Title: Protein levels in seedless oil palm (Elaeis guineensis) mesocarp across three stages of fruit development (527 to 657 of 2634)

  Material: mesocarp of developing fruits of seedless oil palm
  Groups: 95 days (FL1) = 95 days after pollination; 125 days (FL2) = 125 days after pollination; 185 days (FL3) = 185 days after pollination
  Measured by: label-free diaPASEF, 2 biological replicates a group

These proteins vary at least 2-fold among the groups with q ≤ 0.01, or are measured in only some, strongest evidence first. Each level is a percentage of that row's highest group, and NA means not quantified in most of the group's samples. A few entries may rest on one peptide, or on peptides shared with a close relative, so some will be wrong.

XP_010923945.1 thiamine thiazole synthase, chloroplastic (ncbi_105046898): 95 days (FL1) = 23, 125 days (FL2) = 100, 185 days (FL3) = 42; XP_010910533.1 cysteine proteinase inhibitor 1 (ncbi_105036466): 95 days (FL1) = 100, 125 days (FL2) = 62, 185 days (FL3) = 20; XP_010913256.1 aspartyl protease family protein At5g10770 (ncbi_105038997): 95 days (FL1) = 25, 125 days (FL2) = 41, 185 days (FL3) = 100; XP_010920941.1 mitogen-activated protein kinase 5 (ncbi_105044664): 95 days (FL1) = 22, 125 days (FL2) = 28, 185 days (FL3) = 100; XP_010911257.2 uncharacterized protein LOC105037268 (ncbi_105037268): 95 days (FL1) = 20, 125 days (FL2) = 39, 185 days (FL3) = 100; XP_010924305.1 60S acidic ribosomal protein P2A (ncbi_105047187): 95 days (FL1) = 100, 125 days (FL2) = 55, 185 days (FL3) = 23; XP_010910778.1 uncharacterized protein LOC105036736 (ncbi_105036736): 95 days (FL1) = NA, 125 days (FL2) = 22, 185 days (FL3) = 100; XP_010927510.1 D-3-phosphoglycerate dehydrogenase 3, chloroplastic (ncbi_105049537): 95 days (FL1) = 26, 125 days (FL2) = 25, 185 days (FL3) = 100; XP_010919124.2 2-C-methyl-D-erythritol 2,4-cyclodiphosphate synthase, chloroplastic (ncbi_105043318): 95 days (FL1) = 22, 125 days (FL2) = 80, 185 days (FL3) = 100; XP_010932106.1 psbP domain-containing protein 3, chloroplastic isoform X1 (ncbi_105052847): 95 days (FL1) = 21, 125 days (FL2) = 45, 185 days (FL3) = 100; XP_010927753.1 transcription factor TCP20 (ncbi_105049715): 95 days (FL1) = 100, 125 days (FL2) = 59, 185 days (FL3) = 18; XP_010913343.1 pyrophosphate-energized vacuolar membrane proton pump (ncbi_105039062): 95 days (FL1) = 30, 125 days (FL2) = 25, 185 days (FL3) = 100; XP_010940907.1 hydroxymethylglutaryl-CoA synthase isoform X1 (ncbi_105059342): 95 days (FL1) = 15, 125 days (FL2) = 44, 185 days (FL3) = 100; XP_010924255.1 protease Do-like 1, chloroplastic (ncbi_105047147): 95 days (FL1) = 75, 125 days (FL2) = 100, 185 days (FL3) = 23.
XP_010930902.1 protein RALF-like 34 (ncbi_105051946): 95 days (FL1) = 100, 125 days (FL2) = 46, 185 days (FL3) = 19; XP_010931492.1 protein RETICULATA-RELATED 3, chloroplastic (ncbi_105052395): 95 days (FL1) = 30, 125 days (FL2) = 16, 185 days (FL3) = 100; XP_010939269.1 glucan endo-1,3-beta-glucosidase 7 (ncbi_105058145): 95 days (FL1) = 100, 125 days (FL2) = 71, 185 days (FL3) = 22; XP_010938137.1 putative methyltransferase DDB_G0268948 (ncbi_105057272): 95 days (FL1) = NA, 125 days (FL2) = 17, 185 days (FL3) = 100; XP_010905827.1 plastid-lipid-associated protein 6, chloroplastic (ncbi_105032929): 95 days (FL1) = 22, 125 days (FL2) = 37, 185 days (FL3) = 100; XP_010943339.1 UDP-glycosyltransferase 89B2 (ncbi_105061084): 95 days (FL1) = 21, 125 days (FL2) = 34, 185 days (FL3) = 100; XP_010943424.1 lysosomal Pro-X carboxypeptidase (ncbi_105061159): 95 days (FL1) = 100, 125 days (FL2) = 50, 185 days (FL3) = 17; XP_010917497.1 phosphoglucomutase, cytoplasmic 2 (ncbi_105042097): 95 days (FL1) = 25, 125 days (FL2) = 37, 185 days (FL3) = 100; XP_010910610.1 ABC transporter G family member 36 (ncbi_105036551): 95 days (FL1) = 100, 125 days (FL2) = 18, 185 days (FL3) = 67; XP_010925610.2 aspartate aminotransferase, mitochondrial (ncbi_105048107): 95 days (FL1) = 24, 125 days (FL2) = 56, 185 days (FL3) = 100; XP_010932820.1 1,2-dihydroxy-3-keto-5-methylthiopentene dioxygenase 1 (ncbi_105053394): 95 days (FL1) = 100, 125 days (FL2) = 94, 185 days (FL3) = 22; XP_010936833.1 uncharacterized protein LOC105056364 isoform X1 (ncbi_105056364): 95 days (FL1) = 19, 125 days (FL2) = 84, 185 days (FL3) = 100; XP_010918371.1 nascent polypeptide-associated complex subunit beta isoform X1 (ncbi_105042757): 95 days (FL1) = 100, 125 days (FL2) = 68, 185 days (FL3) = 19; XP_010943127.1 tuliposide A-converting enzyme 2, chloroplastic-like (ncbi_105060935): 95 days (FL1) = 55, 125 days (FL2) = 22, 185 days (FL3) = 100.
XP_010934889.2 putative invertase inhibitor (ncbi_105054937): 95 days (FL1) = 19, 125 days (FL2) = 24, 185 days (FL3) = 100; XP_010915413.1 phosphoribosylaminoimidazole carboxylase, chloroplastic isoform X1 (ncbi_105040545): 95 days (FL1) = 23, 125 days (FL2) = 42, 185 days (FL3) = 100; XP_010908734.1 auxin response factor 17 isoform X1 (ncbi_105035043): 95 days (FL1) = 32, 125 days (FL2) = 100, 185 days (FL3) = 25; XP_010925271.1 plastidic ATP/ADP-transporter (ncbi_105047861): 95 days (FL1) = 23, 125 days (FL2) = 20, 185 days (FL3) = 100; XP_010926263.1 probable protein phosphatase 2C BIPP2C1 (ncbi_105048609): 95 days (FL1) = 100, 125 days (FL2) = 63, 185 days (FL3) = 17; XP_010943257.1 1-aminocyclopropane-1-carboxylate oxidase (ncbi_105061033): 95 days (FL1) = 20, 125 days (FL2) = 100, 185 days (FL3) = 62; XP_010935208.1 GDSL esterase/lipase At4g16230 isoform X1 (ncbi_105055164): 95 days (FL1) = 100, 125 days (FL2) = 55, 185 days (FL3) = 23; XP_010919765.1 protein RMD5 homolog (ncbi_105043770): 95 days (FL1) = NA, 125 days (FL2) = 22, 185 days (FL3) = 100; XP_010934992.1 pyruvate kinase isozyme G, chloroplastic isoform X1 (ncbi_105055006): 95 days (FL1) = 23, 125 days (FL2) = 33, 185 days (FL3) = 100; XP_010932333.1 probable pectinesterase/pectinesterase inhibitor 12 (ncbi_105053031): 95 days (FL1) = 100, 125 days (FL2) = 41, 185 days (FL3) = 23; XP_010923875.1 glucan endo-1,3-beta-glucosidase 1 (ncbi_105046839): 95 days (FL1) = 100, 125 days (FL2) = 55, 185 days (FL3) = 24; XP_010911090.1 uncharacterized protein LOC105037085 (ncbi_105037085): 95 days (FL1) = 21, 125 days (FL2) = NA, 185 days (FL3) = 100; XP_010915071.1 S-adenosylmethionine carrier 1, chloroplastic/mitochondrial (ncbi_105040300): 95 days (FL1) = 27, 125 days (FL2) = 18, 185 days (FL3) = 100; XP_019704194.1 2-alkenal reductase (NADP(+)-dependent) (ncbi_105038598): 95 days (FL1) = 100, 125 days (FL2) = 39, 185 days (FL3) = 26.
XP_010937642.1 60S ribosomal protein L36-3 (ncbi_105056952): 95 days (FL1) = 100, 125 days (FL2) = 42, 185 days (FL3) = 20; XP_029123757.1 homeobox-leucine zipper protein HOX3-like (ncbi_105056360): 95 days (FL1) = NA, 125 days (FL2) = 21, 185 days (FL3) = 100; XP_010906588.1 E3 ubiquitin-protein ligase KEG (ncbi_105033457): 95 days (FL1) = NA, 125 days (FL2) = 18, 185 days (FL3) = 100; XP_010926119.1 glucan endo-1,3-beta-glucosidase 3 (ncbi_105048501): 95 days (FL1) = 100, 125 days (FL2) = 26, 185 days (FL3) = 15; XP_010933361.1 probable aquaporin PIP2-6 (ncbi_105053778): 95 days (FL1) = 100, 125 days (FL2) = 37, 185 days (FL3) = 22; XP_019703616.1 uncharacterized protein LOC105038097 isoform X1 (ncbi_105038097): 95 days (FL1) = 100, 125 days (FL2) = 52, 185 days (FL3) = 20; XP_010912468.1 glycine-rich protein 2 (ncbi_105038374): 95 days (FL1) = 100, 125 days (FL2) = 96, 185 days (FL3) = 25; XP_010941709.1 uncharacterized protein LOC105059903 (ncbi_105059903): 95 days (FL1) = 100, 125 days (FL2) = 14, 185 days (FL3) = NA; XP_010928864.1 outer envelope protein 80, chloroplastic (ncbi_105050509): 95 days (FL1) = 23, 125 days (FL2) = 41, 185 days (FL3) = 100; XP_019703464.1 uncharacterized protein LOC109505421 (ncbi_109505421): 95 days (FL1) = 100, 125 days (FL2) = 38, 185 days (FL3) = 14; XP_010925031.1 cytidine deaminase 1 (ncbi_105047686): 95 days (FL1) = 24, 125 days (FL2) = 39, 185 days (FL3) = 100; XP_010913135.1 60S ribosomal protein L31 (ncbi_105038913): 95 days (FL1) = 100, 125 days (FL2) = 39, 185 days (FL3) = 22; XP_010926144.1 serine/threonine-protein kinase prpf4B (ncbi_105048519): 95 days (FL1) = NA, 125 days (FL2) = 18, 185 days (FL3) = 100; XP_010913336.1 phosphoenolpyruvate phosphatase isoform X1 (ncbi_105039056): 95 days (FL1) = NA, 125 days (FL2) = 18, 185 days (FL3) = 100.
XP_010923803.1 probable glutathione S-transferase parA (ncbi_105046780): 95 days (FL1) = 100, 125 days (FL2) = 98, 185 days (FL3) = 24; XP_010916604.1 CLK4-associating serine/arginine rich protein isoform X1 (ncbi_105041360): 95 days (FL1) = NA, 125 days (FL2) = 100, 185 days (FL3) = 24; XP_010926497.1 LOW QUALITY PROTEIN: protein ASPARTIC PROTEASE IN GUARD CELL 1 (ncbi_105048755): 95 days (FL1) = 18, 125 days (FL2) = 37, 185 days (FL3) = 100; XP_010922568.1 monothiol glutaredoxin-S12, chloroplastic (ncbi_105045844): 95 days (FL1) = 21, 125 days (FL2) = 28, 185 days (FL3) = 100; XP_010912721.1 22.7 kDa class IV heat shock protein (ncbi_105038569): 95 days (FL1) = 100, 125 days (FL2) = 77, 185 days (FL3) = 25; XP_010919004.2 ras-related protein RABA1f (ncbi_105043229): 95 days (FL1) = 22, 125 days (FL2) = 55, 185 days (FL3) = 100; XP_010918745.1 bifunctional L-3-cyanoalanine synthase/cysteine synthase 1, mitochondrial (ncbi_105043037): 95 days (FL1) = 39, 125 days (FL2) = 26, 185 days (FL3) = 100; XP_010935577.1 uncharacterized protein LOC105055461 isoform X1 (ncbi_105055461): 95 days (FL1) = 25, 125 days (FL2) = 32, 185 days (FL3) = 100; XP_010918067.2 3-isopropylmalate dehydratase large subunit, chloroplastic-like (ncbi_105042511): 95 days (FL1) = 25, 125 days (FL2) = 51, 185 days (FL3) = 100; XP_010941687.2 polygalacturonase QRT3-like (ncbi_105059890): 95 days (FL1) = 100, 125 days (FL2) = NA, 185 days (FL3) = 18; XP_010911822.1 extradiol ring-cleavage dioxygenase (ncbi_105037895): 95 days (FL1) = NA, 125 days (FL2) = 18, 185 days (FL3) = 100; XP_010936761.1 ATP synthase subunit O, mitochondrial (ncbi_105056307): 95 days (FL1) = 71, 125 days (FL2) = 100, 185 days (FL3) = 18; XP_010939220.2 cytosolic sulfotransferase 8 (ncbi_105058121): 95 days (FL1) = 21, 125 days (FL2) = 45, 185 days (FL3) = 100; XP_010907949.1 uncharacterized protein LOC105034465 isoform X1 (ncbi_105034465): 95 days (FL1) = 26, 125 days (FL2) = 43, 185 days (FL3) = 100.
XP_019702460.1 phosphoglucan, water dikinase, chloroplastic isoform X1 (ncbi_105034176): 95 days (FL1) = NA, 125 days (FL2) = 14, 185 days (FL3) = 100; XP_010941202.1 dynamin-related protein 1E (ncbi_105059566): 95 days (FL1) = NA, 125 days (FL2) = 20, 185 days (FL3) = 100; XP_010905489.1 seed lectin beta chain (ncbi_105032677): 95 days (FL1) = 100, 125 days (FL2) = 48, 185 days (FL3) = 20; XP_010919843.1 uncharacterized protein LOC105043826 isoform X1 (ncbi_105043826): 95 days (FL1) = 21, 125 days (FL2) = 32, 185 days (FL3) = 100; XP_010905778.1 serine protease SPPA, chloroplastic isoform X1 (ncbi_105032884): 95 days (FL1) = 24, 125 days (FL2) = 35, 185 days (FL3) = 100; XP_010928515.1 fasciclin-like arabinogalactan protein 7 (ncbi_105050260): 95 days (FL1) = 100, 125 days (FL2) = 26, 185 days (FL3) = 25; XP_010924923.1 NADP-specific glutamate dehydrogenase isoform X1 (ncbi_105047622): 95 days (FL1) = 100, 125 days (FL2) = 52, 185 days (FL3) = 26; XP_010931373.1 protein FATTY ACID EXPORT 3, chloroplastic isoform X1 (ncbi_105052303): 95 days (FL1) = 33, 125 days (FL2) = 27, 185 days (FL3) = 100; XP_010911792.1 probable pectinesterase/pectinesterase inhibitor 51 (ncbi_105037873): 95 days (FL1) = 100, 125 days (FL2) = 17, 185 days (FL3) = 39; XP_010911946.1 glycine-rich RNA-binding protein RZ1A (ncbi_105037992): 95 days (FL1) = 82, 125 days (FL2) = 100, 185 days (FL3) = 21; XP_019703513.2 LOW QUALITY PROTEIN: probable disease resistance protein RF45 (ncbi_105040064): 95 days (FL1) = 100, 125 days (FL2) = 76, 185 days (FL3) = 25; XP_010934940.1 putative septum site-determining protein minD homolog, chloroplastic (ncbi_105054970): 95 days (FL1) = 18, 125 days (FL2) = 24, 185 days (FL3) = 100; XP_010921860.1 nascent polypeptide-associated complex subunit alpha-like protein 1 (ncbi_105045320): 95 days (FL1) = 100, 125 days (FL2) = 53, 185 days (FL3) = 24; XP_010919275.1 probable trehalase (ncbi_105043431): 95 days (FL1) = 19, 125 days (FL2) = 19, 185 days (FL3) = 100.
XP_010921890.2 glucan endo-1,3-beta-glucosidase-like (ncbi_105045343): 95 days (FL1) = NA, 125 days (FL2) = 17, 185 days (FL3) = 100; XP_010905995.1 glucan endo-1,3-beta-glucosidase 14 isoform X1 (ncbi_105033046): 95 days (FL1) = NA, 125 days (FL2) = 22, 185 days (FL3) = 100; XP_010928414.1 zinc finger CCCH domain-containing protein 3 (ncbi_105050189): 95 days (FL1) = 100, 125 days (FL2) = 22, 185 days (FL3) = NA; XP_010915407.1 lachrymatory-factor synthase (ncbi_105040541): 95 days (FL1) = 57, 125 days (FL2) = 100, 185 days (FL3) = 23; XP_010918788.1 anthocyanin 5-aromatic acyltransferase (ncbi_105043068): 95 days (FL1) = 100, 125 days (FL2) = 80, 185 days (FL3) = 19; XP_010922371.1 UDP-glucuronic acid decarboxylase 6 (ncbi_105045703): 95 days (FL1) = 25, 125 days (FL2) = 59, 185 days (FL3) = 100; XP_010929009.1 glucose-1-phosphate adenylyltransferase small subunit, chloroplastic/amyloplastic (ncbi_105050621): 95 days (FL1) = 24, 125 days (FL2) = 17, 185 days (FL3) = 100; XP_010937337.1 LOW QUALITY PROTEIN: exportin-T-like (ncbi_105056725): 95 days (FL1) = NA, 125 days (FL2) = 100, 185 days (FL3) = 23; XP_010914377.1 NADH dehydrogenase [ubiquinone] 1 alpha subcomplex subunit 8-B (ncbi_105039799): 95 days (FL1) = 100, 125 days (FL2) = 27, 185 days (FL3) = 12; XP_010920999.1 LIMR family protein Os06g0128200 (ncbi_105044712): 95 days (FL1) = 32, 125 days (FL2) = 21, 185 days (FL3) = 100; XP_010937981.1 WEB family protein At2g38370 (ncbi_105057185): 95 days (FL1) = 17, 125 days (FL2) = 100, 185 days (FL3) = 15; XP_010939210.1 UDP-arabinopyranose mutase 1 (ncbi_105058110): 95 days (FL1) = 24, 125 days (FL2) = 100, 185 days (FL3) = 69; XP_019707289.1 transcription factor IBH1 (ncbi_105048851): 95 days (FL1) = 100, 125 days (FL2) = 22, 185 days (FL3) = NA; XP_010929165.1 early nodulin-like protein 3 (ncbi_105050734): 95 days (FL1) = 100, 125 days (FL2) = 22, 185 days (FL3) = 19.
XP_010931649.1 universal stress protein PHOS34 (ncbi_105052516): 95 days (FL1) = 19, 125 days (FL2) = 54, 185 days (FL3) = 100; XP_019702693.1 uncharacterized protein LOC105034915 (ncbi_105034915): 95 days (FL1) = 17, 125 days (FL2) = 16, 185 days (FL3) = 100; XP_010906286.1 calcium-transporting ATPase 10, plasma membrane-type isoform X1 (ncbi_105033262): 95 days (FL1) = NA, 125 days (FL2) = 24, 185 days (FL3) = 100; XP_010939747.1 peptidyl-prolyl cis-trans isomerase FKBP12 isoform X2 (ncbi_105058494): 95 days (FL1) = 100, 125 days (FL2) = 46, 185 days (FL3) = 24; XP_010909345.1 protein HGV2 isoform X1 (ncbi_105035476): 95 days (FL1) = 90, 125 days (FL2) = 100, 185 days (FL3) = 24; XP_010925672.1 heme-binding protein 2 (ncbi_105048157): 95 days (FL1) = 39, 125 days (FL2) = 100, 185 days (FL3) = 20; XP_010925692.1 GDSL esterase/lipase At5g45910 (ncbi_105048177): 95 days (FL1) = 92, 125 days (FL2) = 27, 185 days (FL3) = 100; XP_010938694.1 superoxide dismutase (ncbi_105057698): 95 days (FL1) = 100, 125 days (FL2) = 45, 185 days (FL3) = 25; XP_010911420.2 dynamin-related protein 4C (ncbi_105037456): 95 days (FL1) = NA, 125 days (FL2) = 20, 185 days (FL3) = 100; XP_010934404.1 putative UDP-rhamnose:rhamnosyltransferase 1 (ncbi_105054566): 95 days (FL1) = 23, 125 days (FL2) = 100, 185 days (FL3) = 46; XP_010925620.1 mitochondrial dicarboxylate/tricarboxylate transporter DTC (ncbi_105048115): 95 days (FL1) = 32, 125 days (FL2) = 24, 185 days (FL3) = 100; XP_010920666.1 short-chain dehydrogenase TIC 32, chloroplastic (ncbi_105044453): 95 days (FL1) = NA, 125 days (FL2) = 21, 185 days (FL3) = 100; XP_010938405.1 sm-like protein LSM4 (ncbi_105057481): 95 days (FL1) = 100, 125 days (FL2) = 64, 185 days (FL3) = 22; XP_010910411.1 calcium-binding mitochondrial carrier protein SCaMC-1 isoform X1 (ncbi_105036337): 95 days (FL1) = 38, 125 days (FL2) = 25, 185 days (FL3) = 100.
XP_010914644.1 beta-glucosidase-like SFR2, chloroplastic isoform X1 (ncbi_105039984): 95 days (FL1) = NA, 125 days (FL2) = 20, 185 days (FL3) = 100; XP_010915925.1 plasma membrane-associated cation-binding protein 1 (ncbi_105040884): 95 days (FL1) = 100, 125 days (FL2) = 89, 185 days (FL3) = 28; XP_029123017.1 3-ketoacyl-CoA thiolase 2, peroxisomal isoform X1 (ncbi_105053607): 95 days (FL1) = 30, 125 days (FL2) = 24, 185 days (FL3) = 100; XP_010905194.1 norbelladine 4'-O-methyltransferase isoform X1 (ncbi_105032438): 95 days (FL1) = 24, 125 days (FL2) = 26, 185 days (FL3) = 100; XP_010921648.1 pectinesterase-like (ncbi_105045174): 95 days (FL1) = 100, 125 days (FL2) = 37, 185 days (FL3) = 27; XP_010941506.1 stress-response A/B barrel domain-containing protein HS1 (ncbi_105059774): 95 days (FL1) = 100, 125 days (FL2) = 54, 185 days (FL3) = 25; XP_019706932.1 suppressor protein SRP40 isoform X1 (ncbi_105046698): 95 days (FL1) = 100, 125 days (FL2) = 56, 185 days (FL3) = 24; XP_010914961.1 plastidic ATP/ADP-transporter (ncbi_105040231): 95 days (FL1) = 23, 125 days (FL2) = 26, 185 days (FL3) = 100; XP_010938375.1 lipoamide acyltransferase component of branched-chain alpha-keto acid dehydrogenase complex, mitochondrial isoform X1 (ncbi_105057459): 95 days (FL1) = 25, 125 days (FL2) = 62, 185 days (FL3) = 100; XP_010935998.1 peroxisomal membrane protein PMP22 (ncbi_105055738): 95 days (FL1) = 35, 125 days (FL2) = 19, 185 days (FL3) = 100; XP_010939502.1 ATP-dependent 6-phosphofructokinase 5, chloroplastic (ncbi_105058322): 95 days (FL1) = 18, 125 days (FL2) = 57, 185 days (FL3) = 100; XP_010905407.1 serine/threonine-protein phosphatase PP1 (ncbi_105032615): 95 days (FL1) = 50, 125 days (FL2) = 100, 185 days (FL3) = 26; XP_010942916.1 ATP-dependent 6-phosphofructokinase 2 (ncbi_105060774): 95 days (FL1) = NA, 125 days (FL2) = 21, 185 days (FL3) = 100; XP_010927749.1 G-type lectin S-receptor-like serine/threonine-protein kinase At2g19130 (ncbi_105049707): 95 days (FL1) = 100, 125 days (FL2) = 47, 185 days (FL3) = 21.
XP_010935681.1 probable voltage-gated potassium channel subunit beta (ncbi_105055548): 95 days (FL1) = 23, 125 days (FL2) = 44, 185 days (FL3) = 100; XP_010910140.1 magnesium-protoporphyrin IX monomethyl ester [oxidative] cyclase, chloroplastic isoform X1 (ncbi_105036097): 95 days (FL1) = 100, 125 days (FL2) = 67, 185 days (FL3) = 19; XP_010916203.1 uncharacterized protein LOC105041099 (ncbi_105041099): 95 days (FL1) = NA, 125 days (FL2) = 17, 185 days (FL3) = 100; XP_010933328.1 actin-depolymerizing factor 5 (ncbi_105053755): 95 days (FL1) = 22, 125 days (FL2) = 100, 185 days (FL3) = 31; XP_019704893.1 ubiquitin carboxyl-terminal hydrolase 12 isoform X1 (ncbi_105042399): 95 days (FL1) = 27, 125 days (FL2) = 60, 185 days (FL3) = 100.